Proteins of gastric corpus and antrum in Mongolian gerbils with and without Helicobacter pylori infection (rows 1–267 of 801)

Corpus and antrum regions of stomach sections from Mongolian gerbils were digested with trypsin in place and analysed separately. The animals were uninfected, infected with the Cag type IV secretion system-positive H. pylori strain 7.13 (with or without atrophic gastritis), or infected with a ΔcagT mutant that lacks secretion system activity. The corpus normally holds acid-secreting parietal cells and pepsinogen-producing chief cells, which the antrum lacks. Atrophic gastritis is a premalignant state in which these corpus cells are lost.

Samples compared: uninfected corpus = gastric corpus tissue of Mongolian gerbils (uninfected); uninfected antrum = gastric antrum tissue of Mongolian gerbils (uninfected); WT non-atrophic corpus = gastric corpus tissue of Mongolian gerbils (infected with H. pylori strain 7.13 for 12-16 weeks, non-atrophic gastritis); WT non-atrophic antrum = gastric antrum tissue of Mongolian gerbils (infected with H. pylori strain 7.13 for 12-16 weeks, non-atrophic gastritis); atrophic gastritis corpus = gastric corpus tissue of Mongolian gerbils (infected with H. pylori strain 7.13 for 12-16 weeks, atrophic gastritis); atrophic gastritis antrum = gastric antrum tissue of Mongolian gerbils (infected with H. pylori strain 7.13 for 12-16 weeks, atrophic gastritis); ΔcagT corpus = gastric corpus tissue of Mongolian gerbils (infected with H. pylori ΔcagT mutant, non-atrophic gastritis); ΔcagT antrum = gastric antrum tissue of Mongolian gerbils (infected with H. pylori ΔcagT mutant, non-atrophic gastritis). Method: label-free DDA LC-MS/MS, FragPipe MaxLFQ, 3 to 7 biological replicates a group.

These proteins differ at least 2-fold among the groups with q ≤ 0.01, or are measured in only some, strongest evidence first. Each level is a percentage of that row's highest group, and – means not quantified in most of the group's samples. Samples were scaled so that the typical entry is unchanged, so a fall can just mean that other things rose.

gene_or_accession	protein	uninfected corpus	uninfected antrum	WT non-atrophic corpus	WT non-atrophic antrum	atrophic gastritis corpus	atrophic gastritis antrum	ΔcagT corpus	ΔcagT antrum
XP_021498711.1	signal transducer and activator of transcription 1-alpha/beta isoform X2	–	–	3	41	100	91	3	4
XP_021499308.1	lysozyme C-2	2	3	2	23	50	100	3	5
XP_021491611.1	coronin-1A	3	7	3	34	71	100	–	11
XP_021498254.1	tryptophan--tRNA ligase, cytoplasmic	4	5	5	15	66	100	5	5
XP_021519633.1	eosinophil peroxidase	3	6	2	20	53	100	–	8
XP_021519801.1	deoxynucleoside triphosphate triphosphohydrolase SAMHD1	–	–	2	21	79	100	3	7
XP_021489810.1	methylmalonate-semialdehyde dehydrogenase [acylating], mitochondrial	53	11	100	8	10	3	60	9
XP_021513898.1	asporin	24	83	17	92	8	12	12	100
XP_021483980.1	cytochrome b-c1 complex subunit 7	66	16	100	14	15	5	92	18
XP_021508326.1	glutathione S-transferase kappa 1 isoform X1	74	18	99	13	14	6	100	14
XP_021496072.1	branched-chain-amino-acid aminotransferase, mitochondrial	56	16	100	9	13	4	67	9
XP_021494369.1	acetyl-CoA acetyltransferase, mitochondrial isoform X1	72	18	100	13	13	6	80	19
XP_021497016.1	cytochrome c oxidase subunit 6B1	64	19	100	10	16	5	73	19
XP_021490726.1	plastin-2	11	14	12	40	91	100	12	15
XP_021498020.1	potassium-transporting ATPase alpha chain 1 isoform X1	92	15	91	7	11	7	100	7
XP_021514532.1	L-lactate dehydrogenase B chain	85	19	97	17	15	6	100	10
XP_021488478.1	3-hydroxyisobutyrate dehydrogenase, mitochondrial	68	19	100	13	22	8	77	16
XP_021493515.1	enoyl-CoA hydratase, mitochondrial	55	16	100	13	17	7	78	21
XP_021491523.1	major vault protein	15	19	12	50	76	100	15	27
XP_021519107.1	acetyl-coenzyme A synthetase 2-like, mitochondrial	65	18	100	14	15	5	80	14
XP_021500105.1	propionyl-CoA carboxylase alpha chain, mitochondrial isoform X1	55	16	100	13	15	9	83	17
XP_021509414.1	isocitrate dehydrogenase	85	21	100	10	10	6	96	13
XP_021505542.1	creatine kinase U-type, mitochondrial	66	15	100	27	24	6	77	35
XP_021509336.1	leukocyte elastase inhibitor	17	38	9	40	65	100	12	29
XP_021514687.1	PDZ and LIM domain protein 3	22	91	9	100	6	17	31	48
XP_021514945.1	glucose-6-phosphate 1-dehydrogenase	19	27	13	47	63	100	17	34
XP_021487622.1	succinate--CoA ligase	77	27	100	20	21	10	75	26
XP_021492430.1	thiosulfate sulfurtransferase	84	30	100	31	32	10	98	44
XP_021508562.1	NADH dehydrogenase [ubiquinone] 1 alpha subcomplex subunit 7 isoform X2	70	20	100	17	23	10	79	22
XP_021490808.1	aldose reductase-related protein 2	15	49	9	45	12	7	14	100
XP_021516757.1	NADH dehydrogenase [ubiquinone] iron-sulfur protein 5-like	71	26	100	20	22	10	85	26
XP_021519631.1	myeloperoxidase	–	7	–	22	44	100	5	9
XP_021497108.1		94	44	97	30	24	13	100	48
XP_021500321.1	aspartate aminotransferase, cytoplasmic	90	30	94	23	18	10	100	23
XP_021493274.1	succinate--CoA ligase	73	24	100	16	18	9	66	27
XP_021500381.1	enoyl-CoA delta isomerase 1, mitochondrial	36	15	100	16	11	6	61	16
XP_021488044.1	6-phosphogluconate dehydrogenase, decarboxylating	23	40	16	47	68	100	15	53
XP_021500452.1	NADH dehydrogenase [ubiquinone] 1 beta subcomplex subunit 10	75	25	100	26	27	12	84	29
XP_021508430.1	huntingtin-interacting protein 1-related protein	77	25	100	22	29	16	96	24
XP_021497539.1	basigin isoform X1	71	41	100	39	21	15	86	46
XP_021512947.1	cytosol aminopeptidase	17	13	21	27	100	96	20	19
XP_021508693.1	potassium-transporting ATPase subunit beta-like	86	10	95	5	11	–	100	5
XP_021492818.1	protein disulfide-isomerase A2	66	7	100	7	16	–	78	4
XP_021517975.1	V-set and immunoglobulin domain-containing protein 1	67	68	62	53	44	15	53	100
XP_021486568.1	tetratricopeptide repeat protein 38	76	96	48	100	16	7	22	82
XP_021488604.1	tubulin polymerization-promoting protein family member 3	19	86	9	69	–	11	13	100
XP_021492652.1	tyrosine-protein phosphatase non-receptor type 6 isoform X1	18	20	20	40	90	100	20	20
XP_021514705.1	methylmalonyl-CoA mutase, mitochondrial	65	26	100	26	23	14	74	26
XP_021492230.1	fatty acid-binding protein, heart	58	16	100	9	16	–	80	17
XP_021515377.1	beta-1-syntrophin, partial	79	21	100	21	16	11	88	18
XP_021494794.1	drebrin isoform X1	67	27	100	26	17	11	81	28
XP_021502204.1	aconitate hydratase, mitochondrial	86	27	100	20	23	12	83	31
NP_001119739.1	CYFIP-related Rac1 interactor B	–	–	–	42	76	100	13	–
XP_021511544.1	complement C4-A	15	–	–	26	59	100	13	19
XP_021509873.1	dihydrolipoyl dehydrogenase, mitochondrial	70	25	100	20	20	12	87	26
XP_021505272.1	NADH dehydrogenase [ubiquinone] 1 beta subcomplex subunit 8, mitochondrial	57	26	97	24	26	14	100	27
XP_021491394.1	superoxide dismutase	60	21	84	26	81	100	72	23
XP_021519537.1	NAD(P) transhydrogenase, mitochondrial-like	61	26	96	17	17	11	100	17
XP_021514527.1	decorin	55	100	38	62	15	16	37	82
XP_021498383.1	lipoamide acyltransferase component of branched-chain alpha-keto acid dehydrogenase complex, mitochondrial	52	16	100	13	16	9	70	10
XP_021487875.1	glutaryl-CoA dehydrogenase, mitochondrial isoform X1	63	19	100	21	31	14	72	22
XP_021487490.1	short-chain specific acyl-CoA dehydrogenase, mitochondrial	69	24	100	22	26	11	78	28
XP_021519240.1	cytochrome c oxidase subunit NDUFA4	77	26	90	20	23	14	100	25
XP_021508123.1	succinate--CoA ligase	77	28	100	21	22	12	66	31
Cycs	Cytochrome c, somatic	66	27	100	25	25	12	82	24
XP_021494005.1	collagen alpha-1(V) chain isoform X1	50	100	40	60	21	23	49	92
XP_021506014.1	proteasome activator complex subunit 1	15	–	20	47	97	100	18	22
XP_021501466.1	electron transfer flavoprotein subunit beta	77	30	100	25	26	14	83	32
XP_021489123.1	cathepsin D	82	17	100	14	35	33	76	17
XP_021488839.1	acyl-CoA dehydrogenase family member 10	61	29	100	22	21	13	75	31
XP_021498829.1	protein kinase C and casein kinase substrate in neurons protein 2 isoform X4	82	33	100	30	25	17	91	32
XP_021503503.1	NADH dehydrogenase [ubiquinone] 1 alpha subcomplex subunit 12	88	25	100	23	28	15	78	28
XP_021508209.1	annexin A1	23	42	13	50	60	100	15	53
XP_021487433.1	cytochrome c oxidase subunit 6A1, mitochondrial	78	25	100	28	34	18	90	37
XP_021509354.1	gelsolin isoform X1	32	98	25	100	20	51	34	84
XP_021484128.1	MICOS complex subunit Mic19	86	32	100	25	29	17	96	33
Sec11c	Signal peptidase complex catalytic subunit SEC11C	75	–	100	26	57	49	75	12
XP_021491088.1	ATP synthase subunit d, mitochondrial	49	25	98	21	24	15	100	21
XP_021501898.1	epidermal growth factor receptor kinase substrate 8-like protein 2	97	24	100	35	35	13	94	45
XP_021489229.1	chondroitin sulfate proteoglycan 4	31	100	21	70	11	37	27	64
XP_021518853.1	peptidyl-prolyl cis-trans isomerase F, mitochondrial	69	32	100	30	31	15	72	27
XP_021491390.1	ezrin	60	17	82	25	30	14	100	35
XP_021507388.1	NADH dehydrogenase [ubiquinone] 1 alpha subcomplex subunit 2	82	31	100	26	29	18	97	30
XP_021511576.1	complement factor B	12	–	–	34	71	100	10	21
XP_021513900.1	mimecan	43	100	28	59	19	17	32	88
XP_021483601.1	NADH dehydrogenase [ubiquinone] 1 alpha subcomplex subunit 8	68	23	85	25	27	17	100	25
XP_021513175.1	2-oxoisovalerate dehydrogenase subunit alpha, mitochondrial	40	15	100	12	13	–	87	16
XP_021514133.1	histidine triad nucleotide-binding protein 2, mitochondrial	64	31	100	30	31	20	92	30
XP_021514186.1	fumarate hydratase, mitochondrial-like, partial	82	29	100	23	24	16	76	35
XP_021503688.1	collagen alpha-2(V) chain	46	100	39	71	22	25	50	88
XP_021511469.1	alcohol dehydrogenase 1	31	100	24	62	29	18	23	96
XP_021496875.1	polymerase I and transcript release factor	43	100	26	65	12	26	46	62
XP_021507909.1	smoothelin isoform X2	35	100	16	92	7	28	26	50
XP_021501042.1	hydroxyacyl-coenzyme A dehydrogenase, mitochondrial	81	24	100	18	17	12	85	24
XP_021511268.1	CDGSH iron-sulfur domain-containing protein 1	100	47	93	31	25	18	74	40
XP_021517132.1	MICOS complex subunit Mic60	68	31	100	27	30	19	92	28
XP_021519150.1	lumican	58	100	47	67	22	26	43	90
XP_021513163.1	cytochrome P450 2S1 isoform X1	49	86	30	52	19	11	33	100
XP_021490456.1	NADH dehydrogenase [ubiquinone] 1 subunit C2	53	30	95	30	32	21	100	30
XP_021508614.1	cytochrome b-c1 complex subunit Rieske, mitochondrial	84	32	100	26	23	14	82	29
YP_008994658.1	cytochrome c oxidase subunit II	81	29	97	21	33	17	100	26
XP_021487841.1	NADH dehydrogenase [ubiquinone] 1 beta subcomplex subunit 7	86	23	100	–	28	16	100	23
XP_021507233.1	fibronectin isoform X7	20	45	17	52	62	100	17	43
XP_021511914.1	electron transfer flavoprotein subunit alpha, mitochondrial	74	32	100	29	28	17	68	37
XP_021497192.1	cytochrome c oxidase subunit 4 isoform 1, mitochondrial	74	32	88	25	29	19	100	32
XP_021509716.1	synaptopodin-2-like	29	95	13	100	7	23	32	47
XP_021509964.1	kinesin-like protein KIF13B	77	32	100	33	32	20	85	30
XP_021516741.1	cytochrome c oxidase subunit 6C-2	80	35	100	29	30	19	99	37
XP_021516235.1	palladin isoform X1	34	97	19	100	15	28	38	59
XP_021489913.1	GTP:AMP phosphotransferase AK3, mitochondrial	89	42	100	37	42	22	84	48
XP_021487496.1	complement C3	21	31	19	52	70	100	21	39
XP_021490275.1	NADH dehydrogenase [ubiquinone] flavoprotein 1, mitochondrial	56	33	89	30	32	19	100	32
XP_021499669.1	syntaxin-12	86	31	100	30	37	28	89	27
XP_021483272.1	3-hydroxyacyl-CoA dehydrogenase type-2	78	30	100	31	36	21	73	26
XP_021517731.1	adipocyte plasma membrane-associated protein	89	34	100	29	40	27	97	24
XP_021513841.1	caldesmon isoform X1	26	100	15	95	12	42	24	55
XP_006984342.1	caveolin-1	40	100	31	71	16	30	45	72
XP_021515813.1	claudin-18	67	75	56	49	49	21	51	100
XP_021488685.1	MICOS complex subunit MIC13	73	26	97	34	34	23	100	34
XP_021503691.1	villin-like protein isoform X1	29	72	17	41	21	17	15	100
XP_021511969.1	serpin H1	32	82	23	72	51	100	24	52
XP_021503483.1	periostin isoform X1	28	91	23	65	25	62	28	100
XP_021511366.1	long-chain specific acyl-CoA dehydrogenase, mitochondrial	75	21	100	21	26	17	88	33
NP_001181530.1	rho-related	24	–	24	43	78	100	–	–
XP_021489850.1	dihydrolipoyllysine-residue succinyltransferase component of 2-oxoglutarate dehydrogenase complex, mitochondrial	67	26	100	26	23	17	83	24
XP_021499408.1	NADH dehydrogenase [ubiquinone] 1 beta subcomplex subunit 9	46	19	100	29	30	15	76	28
XP_021498719.1	serum deprivation-response protein	34	100	28	76	15	43	23	61
XP_021499770.1	caveolin-2	42	100	26	60	16	29	36	75
XP_021493399.1	lamin	65	99	61	77	28	38	65	100
XP_021489884.1	monocarboxylate transporter 1	34	98	28	100	45	56	31	98
XP_021510931.1	cysteine-rich protein 2	45	96	32	85	16	14	34	100
XP_021486328.1	perilipin-4-like, partial	32	100	17	65	9	33	30	58
XP_021488531.1	glutamine synthetase	39	–	100	–	14	–	76	14
XP_021496865.1	membrane primary amine oxidase	36	100	21	59	14	35	32	71
XP_021497845.1	vasodilator-stimulated phosphoprotein isoform X1	32	77	26	68	81	100	27	67
XP_021491746.1	ferritin heavy chain	19	21	19	28	50	100	18	31
XP_021519664.1	28S ribosomal protein S36, mitochondrial	78	37	100	29	27	18	95	39
XP_021515984.1	integrin alpha-6	84	46	100	42	48	24	80	58
XP_021496496.1	NADH dehydrogenase [ubiquinone] iron-sulfur protein 3, mitochondrial	65	32	100	32	34	20	94	35
NP_001244214.1	cysteine and glycine-rich protein 1	48	100	22	80	10	20	36	44
XP_021513442.1	serpin B6-like	39	58	19	54	60	100	22	48
XP_021513849.1	NADH dehydrogenase [ubiquinone] 1 beta subcomplex subunit 6	70	26	86	27	32	19	100	29
XP_021496278.1	isovaleryl-CoA dehydrogenase, mitochondrial	77	19	100	13	18	13	81	18
XP_021511244.1	epoxide hydrolase 1	40	95	25	68	29	34	29	100
XP_021481905.1	desmin	29	97	14	100	7	30	19	41
XP_021484094.1	chloride intracellular channel protein 6	74	12	82	7	11	–	100	7
XP_021505014.1	malate dehydrogenase, mitochondrial	87	46	100	39	28	20	77	39
XP_021483265.1	plasmalemma vesicle-associated protein	76	31	100	31	31	21	89	32
XP_021492431.1	3-mercaptopyruvate sulfurtransferase	87	81	71	74	39	23	67	100
XP_021496187.1	acetyl-coenzyme A synthetase, cytoplasmic isoform X1	23	41	16	95	57	35	23	100
XP_021504951.1	3-hydroxyisobutyryl-CoA hydrolase, mitochondrial	76	37	100	32	37	20	77	41
XP_021488189.1	probable D-lactate dehydrogenase, mitochondrial	66	–	100	24	42	16	76	–
XP_021514691.1	sorbin and SH3 domain-containing protein 2 isoform X3	25	100	16	27	12	12	28	48
XP_021492441.1	ras-related C3 botulinum toxin substrate 2 isoform X1	38	48	28	48	65	100	31	37
XP_021481974.1	mucin-5AC-like, partial	27	39	20	84	41	30	15	100
XP_021513232.1	myosin-11 isoform X7	29	93	18	100	12	35	24	57
XP_021482884.1	tubulin beta-6 chain	32	70	20	100	35	60	18	70
XP_021492851.1	28S ribosomal protein S34, mitochondrial	94	33	100	42	54	27	88	38
XP_021484484.1	ATP synthase subunit O, mitochondrial	75	34	100	29	29	23	95	26
XP_021515508.1	bifunctional 3'-phosphoadenosine 5'-phosphosulfate synthase 2 isoform X1	37	68	21	91	84	62	31	100
XP_021502791.1	junctional adhesion molecule A	91	49	95	42	46	24	100	60
XP_021520496.1	four and a half LIM domains protein 1 isoform X3	44	76	27	63	14	19	73	100
XP_021517612.1	glutathione peroxidase 1	71	25	100	26	34	39	89	32
XP_021499484.1	KN motif and ankyrin repeat domain-containing protein 2	41	100	21	79	16	36	40	67
XP_021488706.1	perilipin-4	32	100	15	63	10	31	23	52
XP_021503790.1	very long-chain specific acyl-CoA dehydrogenase, mitochondrial isoform X1	67	26	100	23	24	17	87	32
XP_021493016.1	cytochrome b-c1 complex subunit 8	89	41	91	39	33	23	100	40
XP_021514453.1	ATP synthase F(0) complex subunit B1, mitochondrial	67	32	93	23	31	19	100	22
XP_021488775.1	desmoplakin isoform X1	74	79	54	59	43	21	60	100
XP_021482561.1	phosphate carrier protein, mitochondrial isoform X1	66	30	82	23	29	22	100	24
XP_021505197.1	NADH dehydrogenase [ubiquinone] 1 alpha subcomplex subunit 3	54	–	97	29	33	16	100	–
XP_021497224.1	aspartate aminotransferase, mitochondrial isoform X1	77	31	100	32	39	29	76	25
XP_021519595.1	protein-glutamine gamma-glutamyltransferase 2	26	59	25	52	65	100	24	45
XP_021490348.1	synemin isoform X1	26	100	9	84	6	23	21	31
XP_021503772.1	selenium-binding protein 1	53	53	54	100	24	22	52	86
XP_021492353.1	leiomodin-1	38	100	19	89	15	45	43	69
XP_021511688.1	sarcolemmal membrane-associated protein isoform X1	42	96	25	100	16	32	54	72
XP_021516196.1	cytoskeleton-associated protein 4	36	26	48	50	100	81	37	36
XP_021513229.1	myosin-11 isoform X4	30	88	17	100	12	37	28	48
XP_021514479.1	alpha-aminoadipic semialdehyde dehydrogenase	52	–	100	29	31	20	68	–
XP_021483072.1	histone H1.0	90	92	100	51	24	31	86	77
XP_021488807.1	collagen alpha-1(VI) chain	39	84	28	67	24	40	38	100
XP_021483629.1	biglycan	29	86	19	84	58	69	35	100
XP_021497071.1	succinate-semialdehyde dehydrogenase, mitochondrial	70	22	100	13	17	–	79	14
XP_021483598.1	delta-1-pyrroline-5-carboxylate dehydrogenase, mitochondrial	72	58	100	34	23	18	80	36
XP_021491177.1	5'(3')-deoxyribonucleotidase, cytosolic type isoform X2	40	–	23	74	89	100	23	85
XP_021503421.1	gastrokine-2	39	35	43	50	31	7	33	100
XP_021500504.1	carbonyl reductase	55	44	100	61	31	27	100	55
XP_021515807.1	succinyl-CoA:3-ketoacid coenzyme A transferase 1, mitochondrial, partial	57	31	100	24	20	15	79	28
XP_021498774.1	acyl-CoA synthetase family member 2, mitochondrial, partial	29	100	55	93	51	82	39	99
XP_021490787.1	lipoma-preferred partner, partial	26	66	21	100	17	58	42	84
XP_021515736.1	actin-related protein 2/3 complex subunit 1B	36	40	34	56	95	100	36	54
XP_021488026.1	hydroxymethylglutaryl-CoA synthase, mitochondrial	27	78	–	68	44	47	19	100
XP_021488727.1	sorbin and SH3 domain-containing protein 1 isoform X4	52	100	24	80	20	34	52	75
XP_021502366.1	neutrophil cytosol factor 1	–	–	–	19	64	100	–	–
XP_021488798.1	collagen alpha-2(VI) chain	39	88	28	69	24	40	34	100
NP_001103111.1	H2B.U histone 1	51	100	33	44	19	30	46	61
XP_021489444.1	plasma membrane calcium-transporting ATPase 4 isoform X2	35	100	19	93	14	30	27	67
XP_021507285.1	profilin-1	34	62	24	85	73	100	23	70
XP_021488350.1	2-oxoglutarate dehydrogenase, mitochondrial isoform X2	70	31	100	27	26	18	98	32
XP_021494780.1	PDZ and LIM domain protein 7 isoform X1	42	100	25	96	17	36	49	57
XP_021494315.1	V-set and immunoglobulin domain-containing protein 2	98	75	100	73	79	32	94	97
XP_021496937.1	galectin-3	–	–	17	54	94	100	18	34
XP_021519964.1	tensin-1 isoform X1	60	100	28	92	16	27	62	58
XP_021493576.1	ATP synthase subunit g, mitochondrial	80	38	91	30	31	21	100	27
XP_021503187.1	supervillin isoform X8	34	100	14	62	14	35	–	42
XP_021497300.1	collagen alpha-1(I) chain	55	95	40	69	32	27	59	100
XP_021501345.1	band 4.1-like protein 2 isoform X1	50	100	29	79	52	55	28	81
XP_021499463.1	sodium/hydrogen exchanger 1	100	84	90	56	39	21	87	83
XP_021517775.1	gastric intrinsic factor	50	–	74	11	8	–	100	–
XP_021483119.1	phosphoglucomutase-like protein 5	32	84	20	100	20	37	65	54
XP_021503969.1	EH domain-containing protein 2	43	100	21	63	16	34	37	54
XP_021518735.1	tenascin-X-like, partial	59	89	35	89	22	22	68	100
XP_021508328.1	annexin A2	31	72	24	74	44	63	25	100
XP_021482191.1	apoptosis-inducing factor 1, mitochondrial isoform X1	72	45	97	26	38	22	100	30
XP_021512905.1	protein NipSnap homolog 2 isoform X1	76	26	100	18	19	–	81	24
XP_021514441.1	catalase	43	18	87	41	34	20	100	65
XP_021493105.1	fatty acid synthase	36	60	25	100	67	74	30	81
XP_021505393.1	ES1 protein homolog, mitochondrial	85	43	100	35	35	25	81	40
XP_021519106.1	glycogen phosphorylase, brain form-like, partial	45	100	30	89	44	59	45	79
XP_021483159.1	2',3'-cyclic-nucleotide 3'-phosphodiesterase isoform X1	39	41	35	45	98	100	33	32
XP_021501164.1	ATP synthase subunit alpha, mitochondrial	68	46	100	27	27	18	92	24
XP_021490888.1	inter-alpha-trypsin inhibitor heavy chain H1 isoform X2	30	74	23	68	95	100	28	67
XP_021490582.1	peptidyl-prolyl cis-trans isomerase FKBP11 isoform X1	59	–	100	8	19	13	59	–
XP_021501899.1	interferon-induced transmembrane protein 3	41	37	21	81	74	100	34	47
XP_021495421.1	transgelin	29	100	11	70	9	23	30	31
XP_021501566.1	nicotinamide phosphoribosyltransferase isoform X1	24	–	39	44	100	100	38	34
XP_021506511.1	collagen alpha-2(I) chain	58	100	42	73	31	27	57	100
XP_021510471.1	citrate synthase, mitochondrial	90	32	100	27	30	20	89	34
XP_021484451.1	cytochrome b5	79	76	88	58	41	33	69	100
XP_021517702.1	integrin alpha-M	–	–	–	22	59	100	–	–
XP_021513098.1	collagen alpha-3(VI) chain isoform X2	40	90	27	73	24	43	36	100
XP_021517127.1	guanylate-binding protein 2	–	–	–	26	95	100	–	–
XP_021501729.1	coronin-1C	39	100	30	88	32	55	47	80
XP_021486809.1	adenine phosphoribosyltransferase	37	67	33	69	79	100	35	67
XP_021484455.1	succinate dehydrogenase [ubiquinone] iron-sulfur subunit, mitochondrial	76	40	89	38	34	29	100	40
XP_021516523.1	glutamine--fructose-6-phosphate aminotransferase [isomerizing] 1 isoform X1	19	–	19	21	100	65	19	–
XP_021500376.1	GDP-mannose 4,6 dehydratase, partial	21	–	22	58	100	79	17	71
XP_021517555.1	filamin-C	32	92	15	100	13	29	44	45
XP_021490305.1	myosin light chain kinase, smooth muscle isoform X1	37	100	20	90	15	42	31	53
XP_021498195.1	myosin-10 isoform X1	39	100	24	82	22	40	29	63
XP_021511142.1	leukotriene A-4 hydrolase	32	55	23	58	46	100	29	48
XP_021504186.1	NADH-ubiquinone oxidoreductase 75 kDa subunit, mitochondrial	66	42	94	27	30	20	100	33
XP_021494015.1	ras-related protein Rab-8B	–	–	–	42	86	100	–	26
XP_021487517.1	inter-alpha-trypsin inhibitor heavy chain H2	–	48	22	51	68	100	22	48
XP_021516548.1	nidogen-1	61	100	50	98	26	44	61	87
XP_021514955.1	filamin-A isoform X1	45	100	22	97	20	46	48	62
XP_021518396.1	sulfotransferase 1C2	38	78	28	83	26	25	25	100
XP_021514845.1	ankyrin-3 isoform X1	100	39	83	24	30	–	76	37
XP_021511664.1	creatine kinase B-type	39	54	100	78	23	19	87	84
XP_021487752.1	NADH dehydrogenase [ubiquinone] 1 alpha subcomplex subunit 10, mitochondrial	64	–	100	28	34	18	99	24
XP_021487104.1	succinate dehydrogenase [ubiquinone] flavoprotein subunit, mitochondrial	71	35	91	28	32	26	100	34
XP_021484880.1	CD44 antigen	–	24	–	41	76	100	–	32
XP_021511433.1	mucin-5AC-like	23	50	21	80	72	60	24	100
XP_021499012.1	fermitin family homolog 2 isoform X3	46	100	34	93	20	41	43	66
XP_021498024.1	60 kDa heat shock protein, mitochondrial	76	36	100	36	37	29	72	40
XP_021514482.1	cytochrome c1, heme protein, mitochondrial	80	46	96	31	33	25	100	34
XP_021520537.1	methyl-CpG-binding protein 2 isoform X1	67	100	67	58	25	45	61	73
XP_021487392.1	proteasome subunit alpha type-5	45	52	36	81	100	92	43	52
XP_021500537.1	histone H1.1	25	26	22	67	83	100	22	59
XP_021494560.1	voltage-dependent anion-selective channel protein 1	88	52	96	42	40	32	100	47
XP_021510002.1	malate dehydrogenase, cytoplasmic	88	41	95	32	31	29	100	41
XP_021518940.1	cytochrome b-c1 complex subunit 1, mitochondrial	81	53	94	29	29	20	100	34
XP_021506441.1	ADP/ATP translocase 1	54	–	97	23	33	25	100	25
XP_021490291.1	fibrinogen alpha chain	19	20	28	46	75	100	22	61
NP_001102954.1	myosin light polypeptide 6	37	100	28	98	27	49	39	70
XP_021515065.1	cell surface glycoprotein MUC18 isoform X1	41	100	23	92	21	39	44	73

The parietal-cell proton pump (potassium-transporting ATPase alpha chain) and many mitochondrial enzymes, including respiratory chain subunits and branched-chain amino acid catabolism enzymes, are high in corpus from uninfected, non-atrophic and ΔcagT-infected animals but low in corpus with atrophic gastritis. This fits the loss of mitochondria-rich parietal cells. Immune proteins such as STAT1, lysozyme, eosinophil peroxidase, coronin-1A and plastin-2 peak in both regions of stomachs with atrophic gastritis, reflecting inflammatory cell infiltration; these stomachs also showed dysplasia or invasive adenocarcinoma.